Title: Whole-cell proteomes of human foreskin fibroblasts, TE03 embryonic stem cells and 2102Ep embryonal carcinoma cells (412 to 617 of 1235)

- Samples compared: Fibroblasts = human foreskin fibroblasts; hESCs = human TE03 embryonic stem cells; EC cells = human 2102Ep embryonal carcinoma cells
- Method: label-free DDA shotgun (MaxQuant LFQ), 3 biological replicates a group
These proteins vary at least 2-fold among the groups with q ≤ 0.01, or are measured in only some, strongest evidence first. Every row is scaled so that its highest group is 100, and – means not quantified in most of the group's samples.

- Band 4.1-like protein 2 (EPB41L2): Fibroblasts = 12, hESCs = 36, EC cells = 100
- Dihydropyrimidinase-related protein 2 (DPYSL2): Fibroblasts = 100, hESCs = 51, EC cells = 29
- Protein mago nashi homolog 2 (MAGOHB): Fibroblasts = 30, hESCs = 72, EC cells = 100
- Insulin-like growth factor 2 mRNA-binding protein 3 (IGF2BP3): Fibroblasts = 29, hESCs = 100, EC cells = 34
- V-type proton ATPase subunit d 1 (ATP6V0D1): Fibroblasts = 100, hESCs = 23, EC cells = 54
- Guanine nucleotide-binding protein subunit alpha-11 (GNA11): Fibroblasts = 100, hESCs = –, EC cells = 23
- Phosphatidylinositol-binding clathrin assembly protein (PICALM): Fibroblasts = 100, hESCs = 42, EC cells = 17
- Alkaline phosphatase, tissue-nonspecific isozyme (ALPL): Fibroblasts = –, hESCs = 31, EC cells = 100
- DNA fragmentation factor subunit alpha (DFFA): Fibroblasts = 23, hESCs = 84, EC cells = 100
- POU domain, class 5, transcription factor 1 (POU5F1/POU5F1B): Fibroblasts = –, hESCs = 100, EC cells = 18
- Xaa-Pro dipeptidase (PEPD): Fibroblasts = 100, hESCs = 40, EC cells = 31
- Myeloid-associated differentiation marker (MYADM): Fibroblasts = 100, hESCs = 25, EC cells = 23
- Ester hydrolase C11orf54 (C11orf54): Fibroblasts = 97, hESCs = 100, EC cells = 21
- LisH domain-containing protein ARMC9 (ARMC9): Fibroblasts = 100, hESCs = 25, EC cells = 21
- Hydroxysteroid dehydrogenase-like protein 2 (HSDL2): Fibroblasts = 100, hESCs = 37, EC cells = 21
- Acidic leucine-rich nuclear phosphoprotein 32 family member E (ANP32E): Fibroblasts = 29, hESCs = 97, EC cells = 100
- Actin, alpha cardiac muscle 1 (ACTC1): Fibroblasts = 100, hESCs = 28, EC cells = 27
- Vinculin (VCL): Fibroblasts = 100, hESCs = 42, EC cells = 29
- Calumenin (CALU): Fibroblasts = 100, hESCs = 29, EC cells = 36
- Engulfment and cell motility protein 2 (ELMO2): Fibroblasts = 100, hESCs = 19, EC cells = 20
- Nuclear pore complex protein Nup50 (NUP50): Fibroblasts = 17, hESCs = 100, EC cells = 60
- Leucine-rich repeat-containing protein 40 (LRRC40): Fibroblasts = 23, hESCs = 100, EC cells = 57
- WD40 repeat-containing protein SMU1 (SMU1): Fibroblasts = 24, hESCs = 86, EC cells = 100
- Cytochrome c oxidase subunit 6A1, mitochondrial (COX6A1): Fibroblasts = 100, hESCs = 14, EC cells = 29
- Extended synaptotagmin-1 (ESYT1): Fibroblasts = 100, hESCs = 31, EC cells = 25
- Ras-related protein Rap-1b (RAP1B/RAP1BL): Fibroblasts = 100, hESCs = 29, EC cells = 45
- Nucleoporin p54 (NUP54): Fibroblasts = 14, hESCs = 100, EC cells = 59
- Acyl-coenzyme A thioesterase 9, mitochondrial (ACOT9): Fibroblasts = 100, hESCs = 99, EC cells = 19
- Afadin (AFDN): Fibroblasts = –, hESCs = 100, EC cells = 25
- PRA1 family protein 2 (PRAF2): Fibroblasts = 100, hESCs = 19, EC cells = –
- Sedoheptulokinase (SHPK): Fibroblasts = –, hESCs = 18, EC cells = 100
- Synaptic vesicle membrane protein VAT-1 homolog (VAT1): Fibroblasts = 100, hESCs = 28, EC cells = 27
- Sorcin (SRI): Fibroblasts = 100, hESCs = 65, EC cells = 28
- Histone-binding protein RBBP4 (RBBP4): Fibroblasts = 32, hESCs = 92, EC cells = 100
- Novel acetylcholine receptor chaperone (TMEM35A): Fibroblasts = 100, hESCs = –, EC cells = 16
- Persulfide dioxygenase ETHE1, mitochondrial (ETHE1): Fibroblasts = 100, hESCs = –, EC cells = 20
- Ataxin-2-like protein (ATXN2L): Fibroblasts = –, hESCs = 34, EC cells = 100
- Surfeit locus protein 4 (SURF4): Fibroblasts = 100, hESCs = 34, EC cells = 30
- Polypeptide N-acetylgalactosaminyltransferase 2 (GALNT2): Fibroblasts = 100, hESCs = 25, EC cells = 17
- Electrogenic aspartate/glutamate antiporter SLC25A13, mitochondrial (SLC25A13): Fibroblasts = 27, hESCs = 100, EC cells = 80
- Carbonyl reductase [NADPH] 1 (CBR1): Fibroblasts = 100, hESCs = 44, EC cells = 22
- Myosin regulatory light chain 12A (MYL12A/MYL12B): Fibroblasts = 100, hESCs = 40, EC cells = 29
- Protein kinase C iota type (PRKCI): Fibroblasts = 21, hESCs = 100, EC cells = –
- Heterochromatin protein 1-binding protein 3 (HP1BP3): Fibroblasts = 100, hESCs = 19, EC cells = 31
- Scaffold protein ILK (ILK): Fibroblasts = 100, hESCs = 21, EC cells = 28
- Cytosolic acyl coenzyme A thioester hydrolase (ACOT7): Fibroblasts = 32, hESCs = 32, EC cells = 100
- ADP-ribosylation factor-like protein 8A (ARL8A): Fibroblasts = 100, hESCs = 19, EC cells = 27
- ATP-dependent RNA helicase DHX30 (DHX30): Fibroblasts = 20, hESCs = 90, EC cells = 100
- Trifunctional enzyme subunit alpha, mitochondrial (HADHA): Fibroblasts = 100, hESCs = 29, EC cells = 54
- Proteasome activator complex subunit 1 (PSME1): Fibroblasts = 100, hESCs = 70, EC cells = 26
- SWI/SNF-related matrix-associated actin-dependent regulator of chromatin subfamily B member 1 (SMARCB1): Fibroblasts = 22, hESCs = 100, EC cells = 61
- Phosphoglucomutase-1 (PGM1): Fibroblasts = 27, hESCs = 87, EC cells = 100
- SRA stem-loop-interacting RNA-binding protein, mitochondrial (SLIRP): Fibroblasts = 26, hESCs = 56, EC cells = 100
- S-formylglutathione hydrolase (ESD): Fibroblasts = 100, hESCs = 54, EC cells = 28
- 5'-3' exoribonuclease 2 (XRN2): Fibroblasts = 30, hESCs = 91, EC cells = 100
- Signal recognition particle 9 kDa protein (SRP9): Fibroblasts = 27, hESCs = 100, EC cells = 44
- Small ribosomal subunit protein eS4, Y isoform 1 (RPS4Y1): Fibroblasts = 100, hESCs = –, EC cells = 11
- Prolyl 4-hydroxylase subunit alpha-2 (P4HA2): Fibroblasts = 100, hESCs = –, EC cells = 28
- Transducin beta-like protein 2 (TBL2): Fibroblasts = 100, hESCs = –, EC cells = 15
- Adenosylhomocysteinase (AHCY): Fibroblasts = 33, hESCs = 88, EC cells = 100
- Actin-related protein 2/3 complex subunit 2 (ARPC2): Fibroblasts = 100, hESCs = 34, EC cells = 45
- Nuclear pore complex protein Nup133 (NUP133): Fibroblasts = 28, hESCs = 74, EC cells = 100
- Ubiquitin-fold modifier 1 (UFM1): Fibroblasts = 100, hESCs = 34, EC cells = 18
- Thioredoxin domain-containing protein 17 (TXNDC17): Fibroblasts = 68, hESCs = 28, EC cells = 100
- D-3-phosphoglycerate dehydrogenase (PHGDH): Fibroblasts = 34, hESCs = 100, EC cells = 85
- Maleylacetoacetate isomerase (GSTZ1): Fibroblasts = –, hESCs = 100, EC cells = 18
- Pinin (PNN): Fibroblasts = 27, hESCs = 100, EC cells = 85
- Matrix metalloproteinase-14 (MMP14): Fibroblasts = 100, hESCs = –, EC cells = 17
- Cleavage and polyadenylation specificity factor subunit 7 (CPSF7): Fibroblasts = 19, hESCs = 100, EC cells = 37
- AP-2 complex subunit mu (AP2M1): Fibroblasts = 100, hESCs = 51, EC cells = 32
- Bifunctional methylenetetrahydrofolate dehydrogenase/cyclohydrolase, mitochondrial (MTHFD2): Fibroblasts = 25, hESCs = 69, EC cells = 100
- Ras-related protein Rab-34 (RAB34): Fibroblasts = 100, hESCs = 33, EC cells = 27
- Eukaryotic translation initiation factor 1A, X-chromosomal (EIF1AX/EIF1AY): Fibroblasts = 30, hESCs = 60, EC cells = 100
- Tight junction protein 1 (TJP1): Fibroblasts = 19, hESCs = 100, EC cells = 25
- Alpha-actinin-1 (ACTN1): Fibroblasts = 100, hESCs = 34, EC cells = 49
- Exportin-2 (CSE1L): Fibroblasts = 33, hESCs = 77, EC cells = 100
- ATP-dependent clpX-like chaperone, mitochondrial (CLPX): Fibroblasts = 24, hESCs = 39, EC cells = 100
- Tumor protein D54 (TPD52L2): Fibroblasts = 100, hESCs = 32, EC cells = 44
- Coronin-1C (CORO1C): Fibroblasts = 100, hESCs = 31, EC cells = 41
- Tubulin beta-4A chain (TUBB4A): Fibroblasts = 100, hESCs = 20, EC cells = 86
- UMP-CMP kinase (CMPK1): Fibroblasts = 100, hESCs = 28, EC cells = 58
- Farnesyl pyrophosphate synthase (FDPS): Fibroblasts = 100, hESCs = 34, EC cells = 39
- Nucleophosmin (NPM1): Fibroblasts = 38, hESCs = 76, EC cells = 100
- Translocation protein SEC62 (SEC62): Fibroblasts = 100, hESCs = 28, EC cells = 22
- Flotillin-2 (FLOT2): Fibroblasts = 100, hESCs = 45, EC cells = 24
- Transferrin receptor protein 1 (TFRC): Fibroblasts = 100, hESCs = 29, EC cells = 75
- Ras-related protein Rab-5C (RAB5C): Fibroblasts = 100, hESCs = 35, EC cells = 49
- Tripeptidyl-peptidase 2 (TPP2): Fibroblasts = 100, hESCs = 89, EC cells = 24
- Rho-related GTP-binding protein RhoG (RHOG): Fibroblasts = 100, hESCs = 30, EC cells = 26
- Heterogeneous nuclear ribonucleoprotein A0 (HNRNPA0): Fibroblasts = 28, hESCs = 100, EC cells = 95
- Tryptophan--tRNA ligase, cytoplasmic (WARS1): Fibroblasts = 50, hESCs = 32, EC cells = 100
- ATP-dependent RNA helicase DDX39A (DDX39A): Fibroblasts = 20, hESCs = 79, EC cells = 100
- Lamin-B1 (LMNB1): Fibroblasts = 31, hESCs = 68, EC cells = 100
- Lysosomal acid lipase/cholesteryl ester hydrolase (LIPA): Fibroblasts = 100, hESCs = 24, EC cells = 28
- 3-hydroxyisobutyrate dehydrogenase, mitochondrial (HIBADH): Fibroblasts = 100, hESCs = 35, EC cells = 25
- Protein disulfide-isomerase (P4HB): Fibroblasts = 100, hESCs = 31, EC cells = 40
- Protein transport protein Sec31A (SEC31A): Fibroblasts = 100, hESCs = 31, EC cells = 40
- AP-2 complex subunit alpha-2 (AP2A2): Fibroblasts = 88, hESCs = 100, EC cells = 24
- Splicing factor 3A subunit 2 (SF3A2): Fibroblasts = 23, hESCs = 100, EC cells = 76
- Macrophage-capping protein (CAPG): Fibroblasts = 100, hESCs = 34, EC cells = 30
- Serine-threonine kinase receptor-associated protein (STRAP): Fibroblasts = 30, hESCs = 53, EC cells = 100
- THO complex subunit 2 (THOC2): Fibroblasts = 25, hESCs = 53, EC cells = 100
- Ribosome-binding protein 1 (RRBP1): Fibroblasts = 100, hESCs = 36, EC cells = 47
- Ragulator complex protein LAMTOR2 (LAMTOR2): Fibroblasts = 100, hESCs = 27, EC cells = 30
- Glycerol kinase (GK/GK3): Fibroblasts = 100, hESCs = –, EC cells = 16
- Ras-related GTP-binding protein C (RRAGC/RRAGD): Fibroblasts = 100, hESCs = 26, EC cells = 50
- Undifferentiated embryonic cell transcription factor 1 (UTF1): Fibroblasts = –, hESCs = 15, EC cells = 100
- Transmembrane 9 superfamily member 2 (TM9SF2): Fibroblasts = 79, hESCs = 100, EC cells = 28
- Synaptophysin-like protein 1 (SYPL1): Fibroblasts = 100, hESCs = 31, EC cells = 29
- Filamin-A (FLNA): Fibroblasts = 100, hESCs = 37, EC cells = 36
- Oligoribonuclease, mitochondrial (REXO2): Fibroblasts = 100, hESCs = 29, EC cells = 48
- Fumarylacetoacetase (FAH): Fibroblasts = 100, hESCs = 40, EC cells = 23
- Proteasome adapter and scaffold protein ECM29 (ECPAS): Fibroblasts = 33, hESCs = 100, EC cells = 49
- ERO1-like protein alpha (ERO1A): Fibroblasts = 100, hESCs = 30, EC cells = 23
- Triosephosphate isomerase (TPI1): Fibroblasts = 36, hESCs = 47, EC cells = 100
- Signal peptide peptidase (HM13): Fibroblasts = 100, hESCs = 32, EC cells = 76
- Calpain-1 catalytic subunit (CAPN1): Fibroblasts = 100, hESCs = 55, EC cells = 33
- Heterogeneous nuclear ribonucleoprotein L-like (HNRNPLL): Fibroblasts = 28, hESCs = 100, EC cells = 86
- Vacuolar protein sorting-associated protein 35 (VPS35): Fibroblasts = 100, hESCs = 35, EC cells = 49
- SPARC (SPARC): Fibroblasts = 100, hESCs = 19, EC cells = 59
- GDP-fucose protein O-fucosyltransferase 2 (POFUT2): Fibroblasts = 100, hESCs = 29, EC cells = 26
- Heterogeneous nuclear ribonucleoprotein U (HNRNPU): Fibroblasts = 34, hESCs = 100, EC cells = 88
- Ras-related protein R-Ras (RRAS): Fibroblasts = 100, hESCs = 18, EC cells = –
- Polyglutamine-binding protein 1 (PQBP1): Fibroblasts = 22, hESCs = 54, EC cells = 100
- DnaJ homolog subfamily C member 7 (DNAJC7): Fibroblasts = 24, hESCs = 35, EC cells = 100
- Vinexin (SORBS3): Fibroblasts = 100, hESCs = 23, EC cells = –
- Gasdermin-E (GSDME): Fibroblasts = 100, hESCs = –, EC cells = 21
- Probable ATP-dependent RNA helicase DDX47 (DDX47): Fibroblasts = –, hESCs = 20, EC cells = 100
- Tubulin--tyrosine ligase-like protein 12 (TTLL12): Fibroblasts = 30, hESCs = 100, EC cells = 75
- BolA-like protein 2 (BOLA2): Fibroblasts = 30, hESCs = 55, EC cells = 100
- CD9 antigen (CD9): Fibroblasts = 86, hESCs = 28, EC cells = 100
- Replication protein A 14 kDa subunit (RPA3): Fibroblasts = 26, hESCs = 100, EC cells = 54
- Sterol carrier protein 2 (SCP2): Fibroblasts = 100, hESCs = 31, EC cells = 39
- Nuclear transcription factor Y subunit gamma (NFYC): Fibroblasts = 23, hESCs = 48, EC cells = 100
- Actin-related protein 3 (ACTR3): Fibroblasts = 100, hESCs = 36, EC cells = 40
- Peptidyl-prolyl cis-trans isomerase FKBP1A (FKBP1A): Fibroblasts = 100, hESCs = 30, EC cells = 76
- Eukaryotic initiation factor 4A-III (EIF4A3): Fibroblasts = 39, hESCs = 92, EC cells = 100
- Chromobox protein homolog 1 (CBX1): Fibroblasts = 24, hESCs = 100, EC cells = 88
- 2',3'-cyclic-nucleotide 3'-phosphodiesterase (CNP): Fibroblasts = 100, hESCs = 42, EC cells = 31
- ADP/ATP translocase 2 (SLC25A5): Fibroblasts = 31, hESCs = 46, EC cells = 100
- Rho guanine nucleotide exchange factor 10 (ARHGEF10): Fibroblasts = 100, hESCs = 70, EC cells = 28
- Heat shock 70 kDa protein 4 (HSPA4): Fibroblasts = 34, hESCs = 59, EC cells = 100
- Talin-2 (TLN2): Fibroblasts = 100, hESCs = –, EC cells = 27
- Actin-related protein 2/3 complex subunit 4 (ARPC4): Fibroblasts = 100, hESCs = 37, EC cells = 45
- Deoxycytidylate deaminase (DCTD): Fibroblasts = 100, hESCs = 18, EC cells = 26
- Protein wntless homolog (WLS): Fibroblasts = 100, hESCs = –, EC cells = 27
- AP-2 complex subunit alpha-1 (AP2A1): Fibroblasts = 100, hESCs = 46, EC cells = 36
- Adapter molecule crk (CRK): Fibroblasts = 100, hESCs = 31, EC cells = 63
- Apoptosis-associated speck-like protein containing a CARD (PYCARD): Fibroblasts = 100, hESCs = 41, EC cells = 22
- DNA topoisomerase 1 (TOP1): Fibroblasts = 36, hESCs = 64, EC cells = 100
- Pre-mRNA-splicing factor SPF27 (BCAS2): Fibroblasts = 24, hESCs = 100, EC cells = 84
- Metastasis-associated protein MTA1 (MTA1): Fibroblasts = –, hESCs = 100, EC cells = 24
- Neutral cholesterol ester hydrolase 1 (NCEH1): Fibroblasts = 100, hESCs = 26, EC cells = 37
- Corrinoid adenosyltransferase MMAB (MMAB): Fibroblasts = 100, hESCs = –, EC cells = 23
- RNA cytidine acetyltransferase (NAT10): Fibroblasts = 35, hESCs = 91, EC cells = 100
- Vitamin K epoxide reductase complex subunit 1 (VKORC1): Fibroblasts = 100, hESCs = 23, EC cells = 31
- UBX domain-containing protein 6 (UBXN6): Fibroblasts = 100, hESCs = 27, EC cells = –
- Aminopeptidase N (ANPEP): Fibroblasts = 100, hESCs = –, EC cells = 24
- Deoxyuridine 5'-triphosphate nucleotidohydrolase, mitochondrial (DUT): Fibroblasts = 33, hESCs = 100, EC cells = 96
- Probable cysteine--tRNA ligase, mitochondrial (CARS2): Fibroblasts = 100, hESCs = 27, EC cells = –
- Heterogeneous nuclear ribonucleoprotein L (HNRNPL): Fibroblasts = 37, hESCs = 100, EC cells = 62
- Acyl-CoA-binding protein (DBI): Fibroblasts = 100, hESCs = 39, EC cells = 29
- Dihydropyrimidinase-related protein 3 (DPYSL3): Fibroblasts = 46, hESCs = 100, EC cells = 33
- Cysteine and histidine-rich domain-containing protein 1 (CHORDC1): Fibroblasts = 33, hESCs = 83, EC cells = 100
- Phosphatidylinositol 4-kinase type 2-alpha (PI4K2A): Fibroblasts = 100, hESCs = 22, EC cells = –
- Catenin beta-1 (CTNNB1): Fibroblasts = 35, hESCs = 100, EC cells = 72
- Dynein light chain Tctex-type 3 (DYNLT3): Fibroblasts = 100, hESCs = –, EC cells = 26
- Fatty acid-binding protein 5 (FABP5): Fibroblasts = 33, hESCs = 100, EC cells = 95
- THO complex subunit 3 (THOC3): Fibroblasts = –, hESCs = 25, EC cells = 100
- Protein dpy-30 homolog (DPY30): Fibroblasts = 37, hESCs = 100, EC cells = 89
- Histone deacetylase 1 (HDAC1): Fibroblasts = 34, hESCs = 87, EC cells = 100
- Damage-control phosphatase ARMT1 (ARMT1): Fibroblasts = 35, hESCs = 99, EC cells = 100
- Protein phosphatase 1F (PPM1F): Fibroblasts = 100, hESCs = 24, EC cells = –
- Septin-9 (SEPTIN9): Fibroblasts = 100, hESCs = 39, EC cells = 45
- Sorting nexin-5 (SNX5): Fibroblasts = 32, hESCs = 41, EC cells = 100
- Pogo transposable element with ZNF domain (POGZ): Fibroblasts = –, hESCs = 100, EC cells = 24
- Rap1 GTPase-GDP dissociation stimulator 1 (RAP1GDS1): Fibroblasts = 100, hESCs = 32, EC cells = –
- Cytoplasmic dynein 1 light intermediate chain 2 (DYNC1LI2): Fibroblasts = 100, hESCs = 32, EC cells = 34
- Heat shock protein HSP 90-beta (HSP90AB1): Fibroblasts = 37, hESCs = 100, EC cells = 87
- U2 small nuclear ribonucleoprotein A' (SNRPA1): Fibroblasts = 33, hESCs = 100, EC cells = 73
- Vigilin (HDLBP): Fibroblasts = 100, hESCs = 35, EC cells = 53
- ATP-citrate synthase (ACLY): Fibroblasts = 100, hESCs = 37, EC cells = 66
- Tight junction protein 2 (TJP2): Fibroblasts = 22, hESCs = 100, EC cells = 96
- Mitochondrial import inner membrane translocase subunit Tim13 (TIMM13): Fibroblasts = 31, hESCs = 42, EC cells = 100
- Chloride intracellular channel protein 4 (CLIC4): Fibroblasts = 100, hESCs = 63, EC cells = 31
- Cell cycle and apoptosis regulator protein 2 (CCAR2): Fibroblasts = 35, hESCs = 100, EC cells = 56
- Translocating chain-associated membrane protein 1 (TRAM1): Fibroblasts = 100, hESCs = 30, EC cells = 42
- Transgelin (TAGLN): Fibroblasts = 100, hESCs = 35, EC cells = 21
- LIM and senescent cell antigen-like-containing domain protein 1 (LIMS1): Fibroblasts = 100, hESCs = –, EC cells = 20
- Thymocyte nuclear protein 1 (THYN1): Fibroblasts = 33, hESCs = 100, EC cells = 41
- GTP-binding protein 1 (GTPBP1): Fibroblasts = –, hESCs = 100, EC cells = 23
- RNA-binding motif protein, X chromosome (RBMX): Fibroblasts = 30, hESCs = 100, EC cells = 69
- Rho guanine nucleotide exchange factor 7 (ARHGEF7): Fibroblasts = 100, hESCs = 54, EC cells = 26
- Cleavage stimulation factor subunit 3 (CSTF3): Fibroblasts = 28, hESCs = 77, EC cells = 100
- Heme-binding protein 1 (HEBP1): Fibroblasts = 100, hESCs = 30, EC cells = 79
- Transforming protein RhoA (RHOA): Fibroblasts = 100, hESCs = 43, EC cells = 38
- Chromobox protein homolog 3 (CBX3): Fibroblasts = 28, hESCs = 86, EC cells = 100
- PDZ and LIM domain protein 5 (PDLIM5): Fibroblasts = 97, hESCs = 100, EC cells = 33
- Ras-related protein Rab-5B (RAB5B): Fibroblasts = 100, hESCs = 30, EC cells = 38
- Amino acid transporter heavy chain SLC3A2 (SLC3A2): Fibroblasts = 30, hESCs = 59, EC cells = 100
- Transcription factor p65 (RELA): Fibroblasts = 100, hESCs = –, EC cells = 27
- ELAV-like protein 1 (ELAVL1): Fibroblasts = 34, hESCs = 90, EC cells = 100
- Calreticulin (CALR): Fibroblasts = 100, hESCs = 40, EC cells = 53
- Alpha-crystallin B chain (CRYAB): Fibroblasts = 100, hESCs = –, EC cells = 21
- Mitogen-activated protein kinase 1 (MAPK1): Fibroblasts = 100, hESCs = 40, EC cells = 35
- Heterogeneous nuclear ribonucleoproteins C1/C2 (HNRNPC): Fibroblasts = 40, hESCs = 100, EC cells = 85